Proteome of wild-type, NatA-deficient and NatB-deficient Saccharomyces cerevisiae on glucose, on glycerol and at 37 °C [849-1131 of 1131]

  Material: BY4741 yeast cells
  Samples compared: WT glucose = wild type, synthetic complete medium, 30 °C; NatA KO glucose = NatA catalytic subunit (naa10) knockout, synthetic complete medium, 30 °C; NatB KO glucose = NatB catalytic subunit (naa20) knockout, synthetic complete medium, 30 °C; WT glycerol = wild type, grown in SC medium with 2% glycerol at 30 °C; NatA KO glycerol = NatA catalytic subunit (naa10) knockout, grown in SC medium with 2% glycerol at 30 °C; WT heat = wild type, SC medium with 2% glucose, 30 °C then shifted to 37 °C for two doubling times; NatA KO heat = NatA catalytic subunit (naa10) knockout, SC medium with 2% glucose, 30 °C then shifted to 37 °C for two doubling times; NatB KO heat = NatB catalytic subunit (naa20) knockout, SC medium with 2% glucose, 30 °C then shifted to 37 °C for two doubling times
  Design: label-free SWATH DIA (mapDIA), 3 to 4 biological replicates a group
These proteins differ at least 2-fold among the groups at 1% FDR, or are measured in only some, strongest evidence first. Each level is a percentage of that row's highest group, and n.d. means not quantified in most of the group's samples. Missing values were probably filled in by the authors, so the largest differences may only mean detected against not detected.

gene_name,description,WT glucose,NatA KO glucose,NatB KO glucose,WT glycerol,NatA KO glycerol,WT heat,NatA KO heat,NatB KO heat
CPR5,Peptidyl-prolyl cis-trans isomerase D,80,100,47,30,40,31,34,27
CYM1,"Presequence protease, mitochondrial",48,74,49,81,100,58,87,50
THO1,Protein THO1,50,48,61,100,90,55,55,39
SFA1,S-(hydroxymethyl)glutathione dehydrogenase,46,33,45,69,64,77,53,100
NUP188,Nucleoporin NUP188,59,59,33,100,78,97,94,70
HYR1,Glutathione peroxidase-like peroxiredoxin HYR1,31,30,29,43,100,45,46,34
CIR1,Probable electron transfer flavoprotein subunit beta,46,50,60,84,100,57,53,55
YNR021W,UPF0674 endoplasmic reticulum membrane protein YNR021W,77,100,65,31,63,54,74,92
2/YER089C/YBL056W,,71,100,74,34,55,44,60,85
DET1,Broad-range acid phosphatase DET1,95,80,100,51,73,79,35,97
TRP4,Anthranilate phosphoribosyltransferase,77,66,59,52,47,87,100,62
SUI2,Eukaryotic translation initiation factor 2 subunit alpha,92,100,94,42,58,69,87,100
DRS1,ATP-dependent RNA helicase DRS1,95,100,77,44,51,86,81,68
CBR1,NADH-cytochrome b5 reductase 1,64,54,46,100,97,89,61,67
YDL086W,Putative carboxymethylenebutenolidase,39,41,39,91,100,49,57,65
TRR1,Thioredoxin reductase 1,92,99,79,47,46,88,100,94
LSM12,Protein LSM12,76,74,100,30,43,46,46,64
TRM8,tRNA (guanine-N(7)-)-methyltransferase,100,82,83,42,54,72,72,86
EGD2,Nascent polypeptide-associated complex subunit alpha,81,61,100,84,47,86,43,65
YPR172W,Pyridoxamine 5'-phosphate oxidase homolog,44,67,62,51,100,47,76,59
CDC34,Ubiquitin-conjugating enzyme E2-34 kDa,54,61,100,39,35,39,56,53
PWP1,Periodic tryptophan protein 1,78,100,72,44,48,69,96,71
MSS116,"ATP-dependent RNA helicase MSS116, mitochondrial",95,100,83,23,53,29,64,56
STE20,Serine/threonine-protein kinase STE20,63,56,40,100,81,52,50,41
PHO81,Phosphate system positive regulatory protein PHO81,26,71,75,22,100,29,36,97
GND1,"6-phosphogluconate dehydrogenase, decarboxylating 1",99,100,80,85,44,83,90,89
MRT4,Ribosome assembly factor MRT4,85,87,87,56,46,100,76,69
GRE3,NADPH-dependent aldose reductase GRE3,39,36,51,100,95,75,85,94
MRPL35,Large ribosomal subunit protein mL38,54,62,76,97,100,45,43,36
LSB5,LAS seventeen-binding protein 5,55,56,72,100,64,56,41,62
2/YMR104C/YKL126W,,70,75,71,36,61,45,63,100
MTR4,ATP-dependent RNA helicase DOB1,90,68,45,43,54,91,100,69
UTP4,U3 small nucleolar RNA-associated protein 4,82,71,39,58,59,93,100,79
YPT1,GTP-binding protein YPT1,53,64,67,37,57,38,53,100
PBA1,Proteasome chaperone 1,60,52,80,25,28,51,71,100
VPS74,Vacuolar protein sorting-associated protein 74,73,82,77,35,36,44,69,100
TOM22,Mitochondrial import receptor subunit TOM22,59,77,59,100,84,59,79,42
CTS1,Endochitinase,77,54,100,31,31,27,38,37
DIP2,U3 small nucleolar RNA-associated protein 12,46,64,30,92,79,56,100,42
VMA7,V-type proton ATPase subunit F,72,73,100,41,60,64,76,73
SLF1,Protein SLF1,46,77,100,76,72,58,83,70
ARO3,"Phospho-2-dehydro-3-deoxyheptonate aldolase, phenylalanine-inhibited",60,70,49,75,100,63,87,52
LAT1,"Dihydrolipoyllysine-residue acetyltransferase component of pyruvate dehydrogenase complex, mitochondrial",47,47,60,100,94,52,52,50
TOM1,E3 ubiquitin-protein ligase TOM1,68,93,47,61,52,79,100,70
RRP3,ATP-dependent rRNA helicase RRP3,74,67,62,46,55,100,97,93
YMR027W,Damage-control phosphatase YMR027W,60,79,68,59,100,40,58,69
YET1,Endoplasmic reticulum transmembrane protein 1,44,55,52,72,100,40,65,95
ENT1,Epsin-1,39,51,48,100,84,54,55,46
MRPL28,Large ribosomal subunit protein mL40,56,60,73,88,100,38,52,47
YPK1,Serine/threonine-protein kinase YPK1,69,79,83,45,46,56,68,100
XRN1,5'-3' exoribonuclease 1,72,100,62,28,40,40,46,48
AIM29,Altered inheritance rate of mitochondria protein 29,66,63,100,35,60,47,48,71
YCR016W,Uncharacterized protein YCR016W,97,97,100,39,35,75,56,62
RPA43,DNA-directed RNA polymerase I subunit RPA43,100,90,86,46,51,86,90,81
NOP16,Nucleolar protein 16,77,86,100,36,37,60,59,53
CRH1,Congo red hypersensitive protein 1,34,36,56,54,79,54,58,100
OPI10,Protein OPI10,31,45,82,66,40,43,60,100
2/YOR312C/YMR242C,,100,96,84,30,35,50,49,49
MNP1,Large ribosomal subunit protein bL12m,60,73,75,100,93,47,60,42
CDC28,Cyclin-dependent kinase 1,59,44,57,100,89,89,56,83
2/YDR224C/YBL002W,,70,59,86,100,65,60,41,39
RPL28,Large ribosomal subunit protein uL15,74,92,100,33,32,47,48,45
SNQ2,Protein SNQ2,64,72,50,60,36,74,77,100
SPA2,Protein SPA2,72,51,51,79,39,100,48,56
GGA2,ADP-ribosylation factor-binding protein GGA2,93,100,73,31,31,43,46,69
SOL3,6-phosphogluconolactonase 3,88,91,97,75,47,100,79,90
VTC4,Vacuolar transporter chaperone complex subunit 4,73,100,47,40,33,52,46,47
PSA1,Mannose-1-phosphate guanyltransferase,100,71,92,97,80,79,45,56
PDA1,"Pyruvate dehydrogenase E1 component subunit alpha, mitochondrial",65,69,48,66,100,54,57,45
2/YPL143W/YOR234C,,87,84,100,37,36,65,71,57
ILV2,"Acetolactate synthase catalytic subunit, mitochondrial",79,100,76,39,40,49,78,47
SIT4,Serine/threonine-protein phosphatase PP1-1,62,59,46,98,100,63,54,55
3/YDR040C/YDR039C/YDR038C,,34,42,26,69,45,47,100,35
NCP1,NADPH--cytochrome P450 reductase,60,54,65,89,83,63,50,100
MYO3,Myosin-3,41,38,39,76,100,66,70,66
PUS1,tRNA pseudouridine synthase 1,85,80,78,73,46,100,91,74
CKS1,Cyclin-dependent kinases regulatory subunit,64,49,75,100,66,89,57,71
VAS1,"Valine--tRNA ligase, mitochondrial",96,100,57,40,45,80,72,57
DAD3,DASH complex subunit DAD3,68,61,63,100,89,64,55,43
UTP15,U3 small nucleolar RNA-associated protein 15,88,70,43,61,62,100,90,71
YBL036C,Pyridoxal phosphate homeostasis protein,78,81,100,41,50,54,56,89
RVB1,RuvB-like protein 1,56,54,49,100,90,68,69,58
CLC1,Clathrin light chain,54,63,100,37,31,38,48,58
PPN1,Endopolyphosphatase,60,67,69,100,93,49,56,52
ARC35,Actin-related protein 2/3 complex subunit 2,51,51,42,89,100,68,68,79
PUP2,Proteasome subunit alpha type-5,49,47,48,100,96,79,71,80
GAS1,"1,3-beta-glucanosyltransferase GAS1",53,100,84,35,39,26,37,43
LTV1,Protein LTV1,71,82,100,48,33,65,64,59
MYO5,Myosin-5,60,58,44,96,100,84,81,63
ERG10,Acetyl-CoA acetyltransferase,49,53,44,86,100,60,72,63
TUB2,Tubulin beta chain,51,47,45,100,91,69,47,60
MXR2,Peptide methionine sulfoxide reductase 2,27,29,30,64,100,41,47,54
MBF1,Multiprotein-bridging factor 1,53,71,54,57,51,85,100,43
YJU3,Monoglyceride lipase,46,43,56,100,80,66,52,58
MMF1,"Protein MMF1, mitochondrial",54,42,67,96,100,72,64,75
YOR111W,dTTP/UTP pyrophosphatase,34,41,35,94,100,56,41,31
FAA4,Long-chain-fatty-acid--CoA ligase 4,72,51,49,100,79,94,65,64
YKL033W-A,Probable pseudouridine-5'-phosphatase YKL033W-A,72,100,99,34,30,34,51,68
BUG1,Binder of USO1 and GRH1 protein 1,58,80,100,56,35,38,29,68
HSP10,"10 kDa heat shock protein, mitochondrial",39,43,61,67,68,90,100,95
VPS24,Vacuolar protein-sorting-associated protein 24,63,68,100,29,43,63,71,71
UTP22,U3 small nucleolar RNA-associated protein 22,95,91,59,29,56,67,86,100
ALA1,"Alanine--tRNA ligase, mitochondrial",89,100,85,34,37,50,52,58
AFG2,ATPase family gene 2 protein,100,76,46,35,37,87,79,92
CRM1,Exportin-1,62,78,37,45,64,64,100,95
HRB1,Serine/arginine (SR)-type shuttling mRNA binding protein HRB1,55,47,66,99,100,58,47,61
RVB2,RuvB-like protein 2,56,63,50,100,93,69,67,59
AIF1,Apoptosis-inducing factor 1,56,58,100,33,33,33,62,97
2/YLR406C/YDL075W,,78,100,98,38,34,51,58,49
SEC24,Protein transport protein SEC24,62,59,42,85,100,77,88,66
IES4,Ino eighty subunit 4,53,59,100,34,50,41,56,52
ARG7,"Arginine biosynthesis bifunctional protein ArgJ, mitochondrial",59,58,64,49,59,59,100,56
CUE1,Coupling of ubiquitin conjugation to ER degradation protein 1,55,48,83,82,59,93,84,100
SDC1,COMPASS component SDC1,58,65,100,38,42,45,46,55
RPL16B,Large ribosomal subunit protein uL13B,89,100,98,34,33,51,58,53
COQ9,"Ubiquinone biosynthesis protein COQ9, mitochondrial",56,38,80,84,100,47,42,47
SHE10,Outer spore wall assembly protein SHE10,52,59,43,76,100,57,87,78
2/YOR375C/YAL062W,,61,100,57,37,29,43,37,36
YNL208W,Uncharacterized protein YNL208W,32,44,48,100,85,39,66,56
SEC17,Alpha-soluble NSF attachment protein,43,46,47,100,100,59,69,68
PRS2,Ribose-phosphate pyrophosphokinase 2,51,43,43,85,100,59,50,64
MSH2,DNA mismatch repair protein MSH2,56,49,38,100,85,88,77,70
GCD11,Eukaryotic translation initiation factor 2 subunit gamma,90,100,72,52,47,77,86,67
ESF1,Pre-rRNA-processing protein ESF1,64,100,45,32,42,35,52,29
HGH1,Protein HGH1,74,52,71,51,49,100,82,87
TRM9,tRNA (carboxymethyluridine(34)-5-O)-methyltransferase,72,67,82,49,44,66,70,100
2/YPL249C-A/YMR194W,,73,80,100,45,35,61,68,53
YOP1,Protein YOP1,60,54,63,48,52,76,70,100
EDE1,EH domain-containing and endocytosis protein 1,48,54,57,100,83,61,64,71
YPL225W,Protein PBDC1 homolog,92,100,100,66,42,87,65,89
CUE5,Ubiquitin-binding protein CUE5,56,68,73,64,100,43,56,52
PTM1,Membrane protein PTM1,71,83,64,32,65,55,86,100
YOS9,Protein OS-9 homolog,55,72,85,34,85,37,100,100
PPH22,Serine/threonine-protein phosphatase PP2A-2 catalytic subunit,65,55,47,54,100,42,28,27
NOB1,20S-pre-rRNA D-site endonuclease NOB1,74,60,79,73,47,100,73,73
SAH1,Adenosylhomocysteinase,100,94,80,56,45,77,92,90
GRS1,"Glycine--tRNA ligase 1, mitochondrial",72,100,46,32,38,47,36,34
ENP1,Essential nuclear protein 1,100,98,72,35,37,49,67,50
MHR1,Large ribosomal subunit protein mL67,68,84,82,100,94,49,45,47
NBR9,Endonuclease NBR9,49,32,37,54,45,100,76,40
2/YPL081W/YBR189W,,100,95,91,35,40,49,62,54
SAS10,Something about silencing protein 10,83,82,100,46,61,89,89,76
PHO13,4-nitrophenylphosphatase,87,100,79,41,33,53,57,84
2/YNR034W/YCR073W-A,,36,32,41,100,96,47,46,56
MRN1,RNA-binding protein MRN1,71,46,61,100,75,96,41,54
EGT2,Protein EGT2,72,44,100,31,52,27,47,69
CDC55,Protein phosphatase PP2A regulatory subunit B,57,60,65,70,100,57,49,70
TIM9,Mitochondrial import inner membrane translocase subunit TIM9,44,49,71,100,69,50,62,48
VMA4,V-type proton ATPase subunit E,68,93,100,40,42,54,67,64
SUR7,Protein SUR7,69,71,90,50,48,74,70,100
TMT1,Trans-aconitate 3-methyltransferase,36,27,40,100,42,28,33,33
HOS3,Histone deacetylase HOS3,48,48,34,100,54,86,68,63
FOL2,GTP cyclohydrolase 1,100,98,91,41,36,47,44,63
SUP45,Eukaryotic peptide chain release factor subunit 1,84,100,49,31,39,53,57,46
2/YMR120C/YLR028C,,77,100,59,33,47,48,55,61
BCP1,Protein BCP1,85,100,54,64,64,93,77,45
CBF1,Centromere-binding protein 1,66,100,86,35,56,46,57,68
TRM1,"tRNA (guanine(26)-N(2))-dimethyltransferase, mitochondrial",82,77,56,42,62,99,100,86
RPL38,Large ribosomal subunit protein eL38,96,100,95,36,50,66,70,58
RPL16A,Large ribosomal subunit protein uL13A,100,85,87,45,43,68,68,53
MCY1,Putative mitochondrial cysteine synthase,46,46,41,96,100,70,66,76
SOD1,Superoxide dismutase [Cu-Zn],49,45,44,56,100,42,47,54
SSP120,Protein SSP120,64,72,100,72,91,48,66,72
HPM1,Histidine protein methyltransferase 1,95,100,78,49,52,84,92,86
NUP1,Nucleoporin NUP1,79,100,66,38,49,49,59,47
SCL1,Proteasome subunit alpha type-1,48,55,54,92,100,66,53,57
TRM3,tRNA (guanosine(18)-2'-O)-methyltransferase,74,83,46,46,89,78,100,69
SEC61,Protein transport protein SEC61,64,59,64,28,55,62,61,100
RCN2,Regulator of calcineurin 2,50,60,97,48,57,57,55,100
CMK2,Calcium/calmodulin-dependent protein kinase II,49,48,66,63,70,60,84,100
SUB1,RNA polymerase II transcriptional coactivator SUB1,54,64,100,66,49,56,60,80
NIP7,60S ribosome subunit biogenesis protein NIP7,89,97,100,43,51,72,65,63
ERV1,Mitochondrial FAD-linked sulfhydryl oxidase ERV1,70,44,77,88,100,96,49,32
ALG9,"Alpha-1,2-mannosyltransferase ALG9",57,49,46,89,100,80,73,79
ISD11,Protein ISD11,48,56,67,71,100,61,84,57
NTH1,Cytosolic neutral trehalase,35,33,36,45,100,44,63,68
KAP95,Importin subunit beta-1,60,36,36,70,58,92,100,71
KTR4,Probable mannosyltransferase KTR4,65,75,46,74,62,66,100,61
RPS3,Small ribosomal subunit protein uS3,94,100,97,42,48,62,81,63
RPL6B,Large ribosomal subunit protein eL6B,89,98,100,60,49,96,83,65
TUB3,Tubulin alpha-3 chain,53,56,34,65,85,93,99,100
HPT1,Hypoxanthine-guanine phosphoribosyltransferase,81,100,74,38,45,45,41,49
MRPS28,Small ribosomal subunit protein uS15m,51,39,54,100,81,39,60,36
2/YDL192W/YDL137W,,70,76,67,38,71,59,72,100
ZNG1,Zinc-regulated GTPase metalloprotein activator 1,57,48,49,100,79,58,43,56
NIF3,NGG1-interacting factor 3,52,48,54,72,74,100,82,90
YMR099C,Glucose-6-phosphate 1-epimerase,47,52,56,99,100,82,78,68
SCS2,Vesicle-associated membrane protein-associated protein SCS2,70,81,63,42,69,72,91,100
LOC1,60S ribosomal subunit assembly/export protein LOC1,62,64,100,45,32,64,61,51
YCR087C-A,UPF0743 protein YCR087C-A,69,86,100,50,40,86,72,67
RBK1,Ribokinase,42,43,63,100,86,63,57,91
ADE1,Phosphoribosylaminoimidazole-succinocarboxamide synthase,69,100,75,41,49,47,71,46
SBP1,Single-stranded nucleic acid-binding protein,50,62,68,100,81,59,62,48
DOA1,Protein DOA1,49,49,39,88,100,57,69,73
GLC7,Serine/threonine-protein phosphatase PP1-2,77,71,66,42,78,44,48,100
2/YPL004C/YGR086C,,96,91,100,66,86,44,45,61
CDC42,Cell division control protein 42,55,50,42,100,83,78,63,71
SAP30,Transcriptional regulatory protein SAP30,61,56,53,100,84,60,35,41
2/YDR025W/YBR048W,,97,100,87,49,52,75,87,67
ALG2,"Alpha-1,3/1,6-mannosyltransferase ALG2",41,58,42,35,100,99,88,95
TPM2,Tropomyosin-2,63,83,100,47,66,51,66,86
BUD27,Bud site selection protein 27,41,73,63,44,67,67,100,67
PFK1,ATP-dependent 6-phosphofructokinase subunit alpha,91,100,67,49,58,80,92,84
FPR2,Peptidyl-prolyl cis-trans isomerase FPR2,49,74,74,94,100,57,71,52
NOC2,Nucleolar complex protein 2,91,85,68,45,67,81,100,91
2/YGR162W/YGL049C,,87,100,54,36,36,60,60,50
UTP8,U3 small nucleolar RNA-associated protein 8,75,61,45,56,71,100,83,65
GET2,Golgi to ER traffic protein 2,49,76,46,52,62,57,100,55
GCD6,Translation initiation factor eIF2B subunit epsilon,69,67,46,71,78,94,100,76
POM152,Nucleoporin POM152,58,61,35,52,73,51,100,79
ERP1,Protein ERP1,65,82,86,50,55,56,71,100
MCM4,DNA replication licensing factor MCM4,67,60,46,100,46,90,83,61
2/YLR058C/YBR263W,,83,98,76,46,44,86,100,74
MET5,Sulfite reductase [NADPH] subunit beta,100,63,57,90,52,41,51,46
SCP160,Protein SCP160,93,100,71,41,51,61,69,67
UTP25,U3 small nucleolar RNA-associated protein 25,68,65,49,54,57,88,100,81
RPS13,Small ribosomal subunit protein uS15,100,84,72,46,42,70,71,58
UTP21,U3 small nucleolar RNA-associated protein 21,77,57,42,54,55,100,93,62
BFR1,Nuclear segregation protein BFR1,70,96,100,40,42,55,51,57
2/YMR143W/YDL083C,,88,69,100,56,39,71,47,51
NAM7,ATP-dependent helicase NAM7,70,74,48,73,80,85,100,56
RPL37A,Large ribosomal subunit protein eL37A,72,63,67,74,46,100,83,57
SRV2,Adenylyl cyclase-associated protein,74,100,85,58,76,42,63,62
ROT2,Glucosidase 2 subunit alpha,56,42,41,97,100,57,84,67
ALO1,"D-arabinono-1,4-lactone oxidase",69,73,38,37,100,43,55,58
MGE1,"GrpE protein homolog, mitochondrial",74,100,82,76,80,51,50,41
3/YOR328W/YOR153W/YDR406W,,55,63,41,49,39,68,65,100
2/YDR035W/YBR249C,,61,48,36,100,73,75,75,37
TIM12,Mitochondrial import inner membrane translocase subunit TIM12,50,42,89,100,72,70,59,60
YVH1,Tyrosine-protein phosphatase YVH1,78,100,57,46,49,66,80,46
CSE1,Importin alpha re-exporter,46,52,45,63,62,90,100,75
GGA1,ADP-ribosylation factor-binding protein GGA1,45,59,56,68,100,38,40,52
ARP5,Actin-related protein 5,50,70,57,53,40,67,95,100
RPS29B,Small ribosomal subunit protein uS14B,81,78,70,100,83,83,80,45
OSM1,Fumarate reductase 2,54,100,46,38,39,39,49,52
RPN5,26S proteasome regulatory subunit RPN5,54,63,58,45,76,56,78,100
DUG2,Probable di- and tripeptidase DUG2,76,62,46,100,95,83,77,71
PPH21,Serine/threonine-protein phosphatase PP2A-1 catalytic subunit,54,48,46,98,100,73,52,60
NHP2,H/ACA ribonucleoprotein complex subunit NHP2,91,100,70,54,47,74,57,43
APL5,AP-3 complex subunit delta,62,64,58,36,37,50,100,60
GPI16,GPI transamidase component GPI16,56,53,42,100,89,78,77,69
URA5,Orotate phosphoribosyltransferase 1,100,95,53,38,45,55,38,62
RPT5,26S proteasome regulatory subunit 6A,45,54,56,100,85,68,72,53
PSE1,Importin subunit beta-3,68,58,47,65,58,100,75,82
MMS2,Ubiquitin-conjugating enzyme variant MMS2,56,49,76,89,94,85,79,100
AAP1,Alanine/arginine aminopeptidase,56,61,49,73,63,89,100,92
DDR48,Stress protein DDR48,43,38,60,67,100,46,92,63
YBL055C,Deoxyribonuclease Tat-D,47,44,45,100,95,72,75,64
RVS161,Reduced viability upon starvation protein 161,82,95,100,45,54,54,74,76
MIA40,Mitochondrial intermembrane space import and assembly protein 40,56,55,72,73,100,46,75,55
AAT2,"Aspartate aminotransferase, cytoplasmic",72,100,60,53,49,61,73,59
2/YNL067W/YGL147C,,96,100,78,41,44,53,55,51
RPO26,"DNA-directed RNA polymerases I, II, and III subunit RPABC2",67,74,100,48,52,58,55,52
PEX30,Peroxisomal membrane protein PEX30,56,46,48,100,87,74,83,100
SRB2,Mediator of RNA polymerase II transcription subunit 20,100,61,84,95,55,82,45,61
YPP1,Cargo-transport protein YPP1,71,67,44,100,95,85,62,52
YIR035C,Uncharacterized oxidoreductase YIR035C,54,40,63,81,66,84,100,62
DSE4,"Glucan endo-1,3-beta-D-glucosidase 1",52,100,72,46,48,59,84,44
2/YLR342W/YGR032W,,65,75,66,53,46,71,100,82
FET3,Iron transport multicopper oxidase FET3,57,100,47,65,52,48,47,46
SEC23,Protein transport protein SEC23,73,71,48,74,81,95,100,90
RPS5,Small ribosomal subunit protein uS7,95,100,85,45,40,44,49,40
NIC96,Nucleoporin NIC96,57,65,42,85,100,83,94,81
NPL4,Nuclear protein localization protein 4,48,60,50,96,89,72,100,75
REH1,Cytoplasmic 60S subunit biogenesis factor REH1,75,65,87,94,49,93,88,100
4/YLL024C/YJL034W/YER103W/YAL005C,,70,66,92,74,58,100,93,47
YGR054W,Eukaryotic translation initiation factor 2A,63,80,50,58,63,72,100,71
VRP1,Verprolin,58,46,98,100,94,67,71,61
BAT1,"Branched-chain-amino-acid aminotransferase, mitochondrial",100,84,92,49,53,75,53,64
ERG8,Phosphomevalonate kinase,52,48,63,100,76,78,62,76
PMT2,Dolichyl-phosphate-mannose--protein mannosyltransferase 2,77,61,49,90,81,100,77,92
2/YML073C/YLR448W,,72,55,54,47,57,70,82,100
APL6,AP-3 complex subunit beta,64,72,45,53,53,86,100,66
MAK16,Protein MAK16,100,80,69,59,48,70,58,48
RFS1,Protein RFS1,66,47,73,65,79,58,58,100
RPS20,Small ribosomal subunit protein uS10,90,100,99,53,47,69,66,52
SPN1,Transcription factor SPN1,71,85,100,51,59,47,60,49
2/YPL079W/YBR191W,,100,90,85,49,47,67,66,59
BCH1,Protein BCH1,64,70,50,100,79,70,92,69
OST3,Dolichyl-diphosphooligosaccharide--protein glycosyltransferase subunit 3,79,87,71,49,73,71,87,100
RPP1B,Large ribosomal subunit protein P1B,69,100,82,71,49,79,82,54
HTZ1,Histone H2A.Z,72,75,100,49,58,65,50,64
LSM5,LSM complex subunit LSM5,74,70,100,58,48,67,49,76